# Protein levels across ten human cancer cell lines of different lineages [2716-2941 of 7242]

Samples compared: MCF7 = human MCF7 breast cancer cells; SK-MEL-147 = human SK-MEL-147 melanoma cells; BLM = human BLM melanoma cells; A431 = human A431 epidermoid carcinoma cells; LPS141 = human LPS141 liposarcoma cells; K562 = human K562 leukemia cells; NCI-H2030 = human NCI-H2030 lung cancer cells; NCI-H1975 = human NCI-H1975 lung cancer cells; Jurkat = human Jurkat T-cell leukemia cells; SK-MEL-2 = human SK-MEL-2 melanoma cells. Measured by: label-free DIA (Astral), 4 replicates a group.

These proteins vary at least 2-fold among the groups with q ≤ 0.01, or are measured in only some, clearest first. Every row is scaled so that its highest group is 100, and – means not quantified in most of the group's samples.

gene,accession,protein,MCF7,SK-MEL-147,BLM,A431,LPS141,K562,NCI-H2030,NCI-H1975,Jurkat,SK-MEL-2
INPP5B,P32019,"Type II inositol 1,4,5-trisphosphate 5-phosphatase",54,44,41,75,49,100,29,–,75,29
UNC45A,Q9H3U1,Protein unc-45 homolog A,100,50,41,53,63,47,77,50,48,49
PAICS,P22234,Bifunctional phosphoribosylaminoimidazole carboxylase/phosphoribosylaminoimidazole succinocarboxamide synthetase,39,58,45,99,41,95,34,47,100,62
KBTBD4,Q9NVX7,Kelch repeat and BTB domain-containing protein 4,33,63,100,37,30,23,24,64,41,65
NUMBL,Q9Y6R0,Numb-like protein,31,44,72,34,29,25,100,36,15,26
KHNYN,O15037,Protein KHNYN,62,36,23,37,30,42,100,39,41,35
COIL,P38432,Coilin,100,48,68,62,74,70,43,29,39,53
LRR1,Q96L50,Leucine-rich repeat protein 1,29,76,100,–,22,–,54,16,47,46
DCAF6,Q58WW2,DDB1- and CUL4-associated factor 6,35,22,81,100,43,67,55,81,48,67
ZNF22,P17026,Zinc finger protein 22,24,43,22,–,71,100,–,24,97,–
SIPA1L3,O60292,Signal-induced proliferation-associated 1-like protein 3,33,100,87,81,52,–,33,55,28,43
PDE1C,Q14123,"Dual specificity calcium/calmodulin-dependent 3',5'-cyclic nucleotide phosphodiesterase 1C",–,100,–,–,8,–,–,–,–,–
MAP4K2,Q12851,Mitogen-activated protein kinase kinase kinase kinase 2,18,48,11,33,23,19,24,30,100,–
SARS2,Q9NP81,"Serine--tRNA ligase, mitochondrial",69,41,45,43,47,76,49,38,54,100
DHX29,Q7Z478,ATP-dependent RNA helicase DHX29,59,63,66,47,41,51,100,69,67,40
L3MBTL3,Q96JM7,Lethal(3)malignant brain tumor-like protein 3,–,63,30,36,83,34,100,15,63,30
NCBP2AS2,Q69YL0,Protein NCBP2AS2,100,66,55,46,45,58,42,87,22,77
MLYCD,O95822,"Malonyl-CoA decarboxylase, mitochondrial",100,24,18,28,25,32,50,59,63,95
DRAP1,Q14919,Dr1-associated corepressor,20,45,47,100,55,33,22,27,46,34
EEF2K,O00418,Eukaryotic elongation factor 2 kinase,56,58,52,73,33,80,100,44,51,72
MND1,Q9BWT6,Meiotic nuclear division protein 1 homolog,32,84,21,39,44,74,75,33,100,60
NEDD1,Q8NHV4,Protein NEDD1,37,55,55,100,85,29,54,31,53,34
TSR3,Q9UJK0,18S rRNA aminocarboxypropyltransferase,90,55,42,100,58,24,64,70,95,58
MOCS2,O96007,Molybdopterin synthase catalytic subunit,59,80,81,38,99,40,21,46,100,42
ATXN2,Q99700,Ataxin-2,35,71,100,66,55,84,49,57,53,76
BPNT1,O95861,"3'(2'),5'-bisphosphate nucleotidase 1",77,39,38,53,47,87,48,68,82,100
CNNM3,Q8NE01,Metal transporter CNNM3,100,29,53,56,60,44,40,47,51,75
CERT1,Q9Y5P4,Ceramide transfer protein,100,63,54,78,52,71,33,75,78,80
KIAA1217,Q5T5P2,Sickle tail protein homolog,24,71,92,92,100,–,–,80,–,80
IMPACT,Q9P2X3,Protein IMPACT,100,69,95,68,75,35,27,44,–,89
YIF1A,O95070,Protein YIF1A,71,46,62,56,100,13,42,71,21,59
SLC25A20,O43772,Mitochondrial carnitine/acylcarnitine carrier protein,41,45,89,36,52,100,72,99,83,100
METTL17,Q9H7H0,"Ribosome assembly protein METTL17, mitochondrial",48,88,76,31,26,45,100,58,81,77
Mgu,P10746,Uroporphyrinogen-III synthase,46,70,17,27,29,100,26,40,36,22
FUCA2,Q9BTY2,Plasma alpha-L-fucosidase,100,16,13,69,28,36,42,–,–,53
CDCA2,Q69YH5,Cell division cycle-associated protein 2,26,94,100,62,59,80,92,61,82,68
CASP2,P42575,Caspase-2,44,44,38,29,34,38,51,79,100,68
KIF3A,Q9Y496,Kinesin-like protein KIF3A,41,50,100,75,51,30,97,98,74,64
PATL1,Q86TB9,Protein PAT1 homolog 1,33,99,96,85,76,62,69,100,91,54
OSBP,P22059,Oxysterol-binding protein 1,57,62,55,69,52,86,59,100,85,33
MBD6,Q96DN6,Methyl-CpG-binding domain protein 6,14,7,–,5,100,7,–,–,–,–
DDX23,Q9BUQ8,Probable ATP-dependent RNA helicase DDX23,100,60,44,54,49,82,62,35,91,55
CARD19,Q96LW7,Caspase recruitment domain-containing protein 19,100,55,59,60,41,22,87,93,35,91
GUSB,P08236,Beta-glucuronidase,100,40,14,57,34,99,55,27,15,74
NAXE,Q8NCW5,NAD(P)H-hydrate epimerase,57,39,67,66,19,54,100,92,45,63
WDR12,Q9GZL7,Ribosome biogenesis protein WDR12,29,64,100,33,48,39,57,34,80,40
ERI1,Q8IV48,3'-5' exoribonuclease 1,26,68,46,64,87,100,99,69,88,67
WDR62,O43379,WD repeat-containing protein 62,–,64,100,34,83,57,98,42,82,85
METTL21A,Q8WXB1,Protein N-lysine methyltransferase METTL21A,26,21,42,21,24,45,98,18,100,57
ELP2,Q6IA86,Elongator complex protein 2,100,47,68,31,34,52,45,42,43,42
TP53BP1,Q12888,TP53-binding protein 1,53,45,44,49,58,56,100,42,38,42
LYAR,Q9NX58,Cell growth-regulating nucleolar protein,33,54,56,52,68,99,50,56,100,75
SERPINE2,P07093,Glia-derived nexin,–,17,13,–,17,–,–,–,–,100
IARS2,Q9NSE4,"Isoleucine--tRNA ligase, mitochondrial",99,49,43,95,42,95,96,100,80,98
LIMS1/LIMS2,P48059,LIM and senescent cell antigen-like-containing domain protein 1,27,91,75,44,100,41,33,50,31,70
CAND1,Q86VP6,Cullin-associated NEDD8-dissociated protein 1,91,47,47,60,100,37,41,54,70,52
DTL,Q9NZJ0,Denticleless protein homolog,17,49,80,46,100,40,45,48,88,53
KCTD3,Q9Y597,BTB/POZ domain-containing protein KCTD3,68,26,39,69,33,46,60,100,–,52
PNKD,Q8N490,Probable thioesterase PNKD,100,40,43,26,42,60,54,44,46,34
COQ7,Q99807,"NADPH-dependent 3-demethoxyubiquinone 3-hydroxylase, mitochondrial",100,28,24,60,51,63,26,35,22,63
DHX32,Q7L7V1,Putative pre-mRNA-splicing factor ATP-dependent RNA helicase DHX32,100,47,50,85,33,29,32,99,–,49
ZNF330,Q9Y3S2,Zinc finger protein 330,35,100,61,47,84,75,28,69,78,78
SRGAP1,Q7Z6B7,SLIT-ROBO Rho GTPase-activating protein 1,45,63,85,50,52,–,100,54,20,46
CEP170B,Q9Y4F5,Centrosomal protein of 170 kDa protein B,100,55,38,55,30,–,71,56,–,55
GALNS,P34059,N-acetylgalactosamine-6-sulfatase,70,13,22,25,36,20,100,58,18,–
CARHSP1,Q9Y2V2,Calcium-regulated heat-stable protein 1,68,31,43,48,53,46,57,54,100,90
METTL16,Q86W50,RNA N(6)-adenosine-methyltransferase METTL16,55,38,60,36,44,43,44,100,93,34
CMAS,Q8NFW8,N-acylneuraminate cytidylyltransferase,60,37,50,37,78,100,61,26,61,58
ISCA1,Q9BUE6,"Iron-sulfur cluster assembly 1 homolog, mitochondrial",54,41,100,29,32,33,65,88,56,59
RPN1,P04843,Dolichyl-diphosphooligosaccharide--protein glycosyltransferase subunit 1,75,55,59,100,71,50,41,74,54,61
ADAM10,O14672,Disintegrin and metalloproteinase domain-containing protein 10,62,33,37,100,81,41,28,76,95,55
RHOBTB3,O94955,Rho-related BTB domain-containing protein 3,44,37,19,36,26,32,–,100,–,69
COG5,Q9UP83,Conserved oligomeric Golgi complex subunit 5,100,40,39,60,35,53,67,44,45,61
CDKAL1,Q5VV42,Threonylcarbamoyladenosine tRNA methylthiotransferase,48,42,95,28,69,87,100,56,88,61
CHAF1A,Q13111,Chromatin assembly factor 1 subunit A,29,73,69,69,91,82,53,74,100,84
RRP9,O43818,U3 small nucleolar RNA-interacting protein 2,32,70,81,47,85,68,59,100,76,89
PHIP,Q8WWQ0,PH-interacting protein,73,56,59,98,54,76,65,50,100,37
CD276,Q5ZPR3,CD276 antigen,100,87,21,76,100,–,63,58,–,46
NOP9,Q86U38,Nucleolar protein 9,100,93,68,32,63,39,81,85,74,50
RAB9A,P51151,Ras-related protein Rab-9A,57,55,34,65,27,59,50,100,31,99
GMPPB,Q9Y5P6,Mannose-1-phosphate guanylyltransferase catalytic subunit beta,78,84,83,50,100,38,62,92,88,70
MTPN,P58546,Myotrophin,69,78,41,48,31,100,52,58,38,62
ZFYVE21,Q9BQ24,Zinc finger FYVE domain-containing protein 21,100,17,29,21,32,11,25,16,18,29
RBL1,P28749,Retinoblastoma-like protein 1,28,38,100,46,45,24,31,46,35,54
LYPLA1,O75608,Acyl-protein thioesterase 1,59,50,32,64,64,100,61,40,28,49
GRK3,P35626,G protein-coupled receptor kinase 3,–,–,–,–,23,14,12,–,100,–
PPP1R14A,Q96A00,Protein phosphatase 1 regulatory subunit 14A,–,–,–,–,6,100,–,–,–,–
PARN,O95453,Poly(A)-specific ribonuclease PARN,61,51,41,71,36,70,97,44,74,100
TCOF1,Q13428,Treacle protein,38,58,47,74,33,63,46,44,49,100
MTDH,Q86UE4,Protein LYRIC,74,71,44,100,83,97,69,40,62,69
PPA2,Q9H2U2,"Inorganic pyrophosphatase 2, mitochondrial",100,41,93,50,28,58,29,51,46,34
PMVK,Q15126,Phosphomevalonate kinase,45,46,98,34,36,26,100,76,68,44
MMP14,P50281,Matrix metalloproteinase-14,–,100,15,42,41,–,61,38,–,50
DNAJB1,P25685,DnaJ homolog subfamily B member 1,68,100,29,97,86,56,61,69,89,91
ULBP2/RAET1L/RAET1G,Q9BZM5,UL16-binding protein 2,28,12,16,25,100,–,29,44,37,–
NDUFA7,O95182,NADH dehydrogenase [ubiquinone] 1 alpha subcomplex subunit 7,85,56,77,86,30,100,93,73,39,80
RBIS,Q8N0T1,Ribosomal biogenesis factor,28,62,100,42,95,25,67,41,17,47
MACROH2A2,Q9P0M6,Core histone macro-H2A.2,100,45,–,–,91,–,68,20,–,30
ALKBH2,Q6NS38,DNA oxidative demethylase ALKBH2,34,70,100,18,–,15,82,45,83,82
REPIN1,Q9BWE0,DNA-binding protein REPIN1,44,41,36,41,16,100,31,59,64,86
PGGT1B,P53609,Geranylgeranyl transferase type-1 subunit beta,22,85,45,83,72,90,62,45,100,70
DNAJC6,O75061,Auxilin,16,60,49,11,12,100,12,15,20,24
CADM4,Q8NFZ8,Cell adhesion molecule 4,14,5,–,100,13,8,8,–,–,41
ETNK1,Q9HBU6,Ethanolamine kinase 1,26,75,42,31,58,41,37,28,100,42
NUP50,Q9UKX7,Nuclear pore complex protein Nup50,37,65,56,91,64,63,45,52,100,34
MTM1,Q13496,Myotubularin,50,32,19,47,28,38,39,100,–,32
GNL3L,Q9NVN8,Guanine nucleotide-binding protein-like 3-like protein,41,72,73,48,100,35,45,65,69,74
CYB5R1,Q9UHQ9,NADH-cytochrome b5 reductase 1,100,85,36,50,62,67,42,47,45,46
TP53RK,Q96S44,EKC/KEOPS complex subunit TP53RK,38,57,70,24,40,72,100,80,75,67
FIGNL1,Q6PIW4,Fidgetin-like protein 1,43,42,70,84,75,68,58,26,88,100
PDLIM3,Q53GG5,PDZ and LIM domain protein 3,–,86,–,–,100,–,8,–,–,89
SMC5,Q8IY18,Structural maintenance of chromosomes protein 5,63,88,29,65,74,82,65,45,100,63
STRAP,Q9Y3F4,Serine-threonine kinase receptor-associated protein,40,85,100,88,81,55,65,77,77,91
CHUK,O15111,Inhibitor of nuclear factor kappa-B kinase subunit alpha,56,75,31,48,50,54,73,75,100,75
LMBRD2,Q68DH5,G-protein coupled receptor-associated protein LMBRD2,84,54,35,88,78,100,49,90,76,23
PITPNA,Q00169,Phosphatidylinositol transfer protein alpha isoform,70,44,69,33,64,41,52,100,76,60
PDE12,Q6L8Q7,"2',5'-phosphodiesterase 12",33,84,53,40,30,51,50,88,57,100
TRNT1,Q96Q11,"CCA tRNA nucleotidyltransferase 1, mitochondrial",100,70,68,39,72,85,39,74,76,64
HSPA14,Q0VDF9,Heat shock 70 kDa protein 14,66,45,74,80,38,100,82,60,70,48
PICALM,Q13492,Phosphatidylinositol-binding clathrin assembly protein,34,38,51,36,33,100,25,60,21,31
VAC14,Q08AM6,Protein VAC14 homolog,42,85,48,59,43,52,73,97,48,100
ZNF593,O00488,Zinc finger protein 593,40,77,100,45,88,36,64,60,31,46
ST3GAL1,Q11201,"CMP-N-acetylneuraminate-beta-galactosamide-alpha-2,3-sialyltransferase 1",100,16,17,32,88,16,–,35,–,49
VPS26B,Q4G0F5,Vacuolar protein sorting-associated protein 26B,40,50,62,22,35,38,29,79,100,30
RASA1,P20936,Ras GTPase-activating protein 1,82,92,100,60,90,31,77,93,44,65
GNAQ,P50148,Guanine nucleotide-binding protein G(q) subunit alpha,66,36,32,33,42,37,26,95,100,46
MICALL2,Q8IY33,MICAL-like protein 2,100,13,16,35,10,71,–,49,–,36
RAI1,Q7Z5J4,Retinoic acid-induced protein 1,100,48,38,36,57,27,50,65,30,45
DNM1L,O00429,Dynamin-1-like protein,42,82,85,71,69,56,60,100,38,90
WDCP,Q9H6R7,WD repeat and coiled-coil-containing protein,27,91,57,46,82,85,95,41,100,59
CFAP298,P57076,Cilia- and flagella-associated protein 298,31,41,32,70,37,100,68,37,55,44
POLR1C,O15160,DNA-directed RNA polymerases I and III subunit RPAC1,45,51,55,100,39,80,49,49,66,69
GCFC2,P16383,Intron Large complex component GCFC2,42,61,25,96,92,44,83,88,100,76
POLR3G,O15318,DNA-directed RNA polymerase III subunit RPC7,13,100,89,29,21,45,55,44,53,73
RAB2B,Q8WUD1,Ras-related protein Rab-2B,67,72,24,16,74,29,100,47,89,59
TIMM22,Q9Y584,Mitochondrial import inner membrane translocase subunit Tim22,99,59,80,23,59,95,84,100,48,72
ASF1B,Q9NVP2,Histone chaperone ASF1B,53,36,27,100,91,42,39,29,63,19
JMJD1C,Q15652,Probable JmjC domain-containing histone demethylation protein 2C,17,49,100,32,37,36,37,41,35,36
TMX2,Q9Y320,Thioredoxin-related transmembrane protein 2,42,100,60,45,38,37,31,42,38,52
DHX40,Q8IX18,Probable ATP-dependent RNA helicase DHX40,100,27,31,57,58,34,50,31,57,50
PYCR3,Q53H96,Pyrroline-5-carboxylate reductase 3,100,34,70,61,58,45,67,50,69,38
TKT,P29401,Transketolase,57,51,58,53,43,35,100,74,47,91
HEXIM2,Q96MH2,Protein HEXIM2,27,15,–,43,22,9,100,21,26,33
CIZ1,Q9ULV3,Cip1-interacting zinc finger protein,58,97,61,32,89,100,47,55,62,51
RIOK3,O14730,Serine/threonine-protein kinase RIO3,52,37,57,49,51,96,17,35,42,100
STK24,Q9Y6E0,Serine/threonine-protein kinase 24,40,69,50,100,67,40,37,–,35,38
PDCD6,O75340,Programmed cell death protein 6,85,67,38,100,32,92,87,70,47,47
GRSF1,Q12849,G-rich sequence factor 1,50,45,100,47,48,56,34,71,67,81
CTDP1,Q9Y5B0,RNA polymerase II subunit A C-terminal domain phosphatase,40,50,64,73,51,34,63,47,100,70
AP1G1,O43747,AP-1 complex subunit gamma-1,100,64,68,68,57,33,95,68,58,50
NLRX1,Q86UT6,NLR family member X1,15,21,33,27,32,–,57,100,40,24
EAPP,Q56P03,E2F-associated phosphoprotein,100,46,47,21,38,29,52,36,41,56
EIF3J,O75822,Eukaryotic translation initiation factor 3 subunit J,41,58,62,50,79,100,51,43,67,39
ARIH2,O95376,E3 ubiquitin-protein ligase ARIH2,21,62,84,35,55,53,38,48,39,100
NAP1L1,P55209,Nucleosome assembly protein 1-like 1,36,77,85,100,92,52,61,88,63,65
MPST,P25325,3-mercaptopyruvate sulfurtransferase,77,40,54,35,59,72,100,93,52,31
NUP43,Q8NFH3,Nucleoporin Nup43,35,46,73,69,75,100,52,57,84,63
CCDC127,Q96BQ5,Coiled-coil domain-containing protein 127,78,42,32,57,39,82,100,95,52,23
PDIA3,P30101,Protein disulfide-isomerase A3,55,73,47,100,87,65,61,67,41,71
TTC12,Q9H892,Tetratricopeptide repeat protein 12,22,22,37,15,11,16,38,100,–,23
KBTBD6/KBTBD7,Q86V97,Kelch repeat and BTB domain-containing protein 6,100,62,42,36,37,13,49,16,95,22
BCAP31,P51572,B-cell receptor-associated protein 31,100,41,55,57,40,42,42,52,24,69
CALCOCO2,Q13137,Calcium-binding and coiled-coil domain-containing protein 2,95,28,50,65,99,74,40,65,100,37
CHMP2B,Q9UQN3,Charged multivesicular body protein 2b,87,61,73,42,100,34,39,51,51,81
KIFAP3,Q92845,Kinesin-associated protein 3,43,51,100,69,50,27,82,95,46,58
CTHRC1,Q96CG8,Collagen triple helix repeat-containing protein 1,–,13,11,–,100,–,–,31,–,68
FNTB,P49356,Protein farnesyltransferase subunit beta,30,80,65,83,43,69,71,100,83,59
PAFAH1B1,P43034,Platelet-activating factor acetylhydrolase IB subunit beta,46,51,90,37,84,47,81,100,33,64
VCP,P55072,Transitional endoplasmic reticulum ATPase,100,42,84,78,71,81,64,75,88,73
NUDT15,Q9NV35,Nucleotide triphosphate diphosphatase NUDT15,68,91,100,67,47,33,38,32,45,70
AGMAT,Q9BSE5,"Guanidino acid hydrolase, mitochondrial",75,–,100,53,15,–,–,22,–,–
MANBAL,Q9NQG1,Protein MANBAL,100,54,48,67,47,15,57,54,17,59
RER1,O15258,Protein RER1,66,55,74,71,100,29,63,51,53,85
SCRN2,Q96FV2,Secernin-2,78,52,32,100,94,31,79,46,23,42
SAMD9,Q5K651,Sterile alpha motif domain-containing protein 9,–,30,31,99,65,–,–,56,100,62
CTPS1,P17812,CTP synthase 1,41,73,88,38,100,47,36,39,88,49
TIMM21,Q9BVV7,Mitochondrial import inner membrane translocase subunit Tim21,34,50,100,36,63,64,49,54,44,46
CREBBP,Q92793,CREB-binding protein,100,65,51,70,87,58,52,59,19,67
DMXL1,Q9Y485,DmX-like protein 1,45,29,25,30,56,47,43,33,48,100
TYW3,Q6IPR3,tRNA wybutosine-synthesizing protein 3 homolog,19,100,44,41,81,50,63,26,66,65
NEDD4L,Q96PU5,E3 ubiquitin-protein ligase NEDD4-like,23,49,100,38,54,22,72,41,18,90
OGDH,Q02218,2-oxoglutarate dehydrogenase complex component E1,96,39,76,84,64,84,77,100,52,62
MPP2,Q14168,MAGUK p55 subfamily member 2,38,43,30,54,87,–,36,23,100,29
DOLK,Q9UPQ8,Dolichol kinase,100,31,59,23,33,–,27,42,17,23
DDX52,Q9Y2R4,Probable ATP-dependent RNA helicase DDX52,38,69,69,84,51,99,100,59,89,52
STAT2,P52630,Signal transducer and activator of transcription 2,61,38,30,100,51,97,61,–,33,84
PCCA,P05165,"Propionyl-CoA carboxylase alpha chain, mitochondrial",79,36,51,92,67,72,73,100,39,28
ALDH18A1,P54886,Delta-1-pyrroline-5-carboxylate synthase,94,71,64,79,45,45,72,100,64,74
POFUT2,Q9Y2G5,GDP-fucose protein O-fucosyltransferase 2,25,35,56,28,82,33,100,99,19,29
MTCH1,Q9NZJ7,Mitochondrial carrier homolog 1,77,47,25,47,48,41,100,79,61,60
OSTF1,Q92882,Osteoclast-stimulating factor 1,61,60,27,52,67,46,33,92,100,74
ZC3H8,Q8N5P1,Zinc finger CCCH domain-containing protein 8,32,52,50,37,30,86,36,25,100,32
ARHGEF7,Q14155,Rho guanine nucleotide exchange factor 7,48,74,56,54,100,33,55,55,82,49
DMXL2,Q8TDJ6,DmX-like protein 2,72,39,22,80,65,41,100,46,53,91
BLOC1S5,Q8TDH9,Biogenesis of lysosome-related organelles complex 1 subunit 5,72,45,23,49,41,100,47,47,71,34
ABCB6,Q9NP58,ATP-binding cassette sub-family B member 6,89,49,41,–,35,49,100,67,19,60
POLD1,P28340,DNA polymerase delta catalytic subunit,40,80,91,69,51,63,67,48,100,65
PDCD5,O14737,Programmed cell death protein 5,42,60,100,58,52,90,75,58,45,35
SMC4,Q9NTJ3,Structural maintenance of chromosomes protein 4,32,59,100,59,66,53,59,73,64,53
EPRS1,P07814,Bifunctional glutamate/proline--tRNA ligase,43,38,41,50,37,100,50,55,54,39
UTP25,Q68CQ4,U3 small nucleolar RNA-associated protein 25 homolog,36,66,63,98,84,93,76,58,85,100
WWOX,Q9NZC7,WW domain-containing oxidoreductase,100,–,–,–,18,18,20,23,43,18
PARVA,Q9NVD7,Alpha-parvin,32,81,93,56,100,–,–,73,–,72
ANXA11,P50995,Annexin A11,39,50,44,61,38,69,100,44,36,42
FBXL15,Q9H469,F-box/LRR-repeat protein 15,89,56,17,51,38,70,100,94,37,63
TNC,P24821,Tenascin,–,72,20,–,26,–,–,29,–,100
VAV1,P15498,Proto-oncogene vav,–,–,–,–,–,16,–,–,100,–
RCE1,Q9Y256,CAAX prenyl protease 2,54,38,24,26,32,29,24,100,35,15
C9orf78,Q9NZ63,Splicing factor C9orf78,38,65,47,25,33,86,41,61,100,44
GOLM2,Q6P4E1,Protein GOLM2,61,27,20,100,67,21,65,47,31,35
LTN1,O94822,E3 ubiquitin-protein ligase listerin,64,100,85,78,86,63,73,66,35,59
FAM111B,Q6SJ93,Serine protease FAM111B,42,86,100,51,35,–,25,57,25,44
NFKB1,P19838,Nuclear factor NF-kappa-B p105 subunit,63,90,74,74,93,37,64,80,100,72
CHTF8,P0CG13,Chromosome transmission fidelity protein 8 homolog,59,76,50,57,74,34,100,15,98,81
OGFRL1,Q5TC84,Opioid growth factor receptor-like protein 1,17,6,20,19,10,–,100,–,–,–
NCSTN,Q92542,Nicastrin,42,82,60,66,55,55,100,100,31,84
TIMM13,Q9Y5L4,Mitochondrial import inner membrane translocase subunit Tim13,40,61,38,34,49,44,100,78,32,64
DCAF8,Q5TAQ9,DDB1- and CUL4-associated factor 8,25,37,48,40,34,32,63,100,53,43
BAG4,O95429,BAG family molecular chaperone regulator 4,25,70,53,60,50,100,37,44,62,58
KIF5B,P33176,Kinesin-1 heavy chain,93,75,86,63,95,48,100,62,45,69
PREPL,Q4J6C6,Prolyl endopeptidase-like,43,37,100,52,90,86,54,51,48,36
TIMM8B,Q9Y5J9,Mitochondrial import inner membrane translocase subunit Tim8 B,19,74,50,32,49,42,100,98,30,48
DFFB,O76075,DNA fragmentation factor subunit beta,38,27,19,24,7,46,44,22,100,34
SNX14,Q9Y5W7,Sorting nexin-14,65,27,36,45,44,36,100,38,31,37
SUN1,O94901,SUN domain-containing protein 1,54,40,78,78,79,60,89,100,29,63
FBXL18,Q96ME1,F-box/LRR-repeat protein 18,100,58,54,68,61,40,58,41,36,92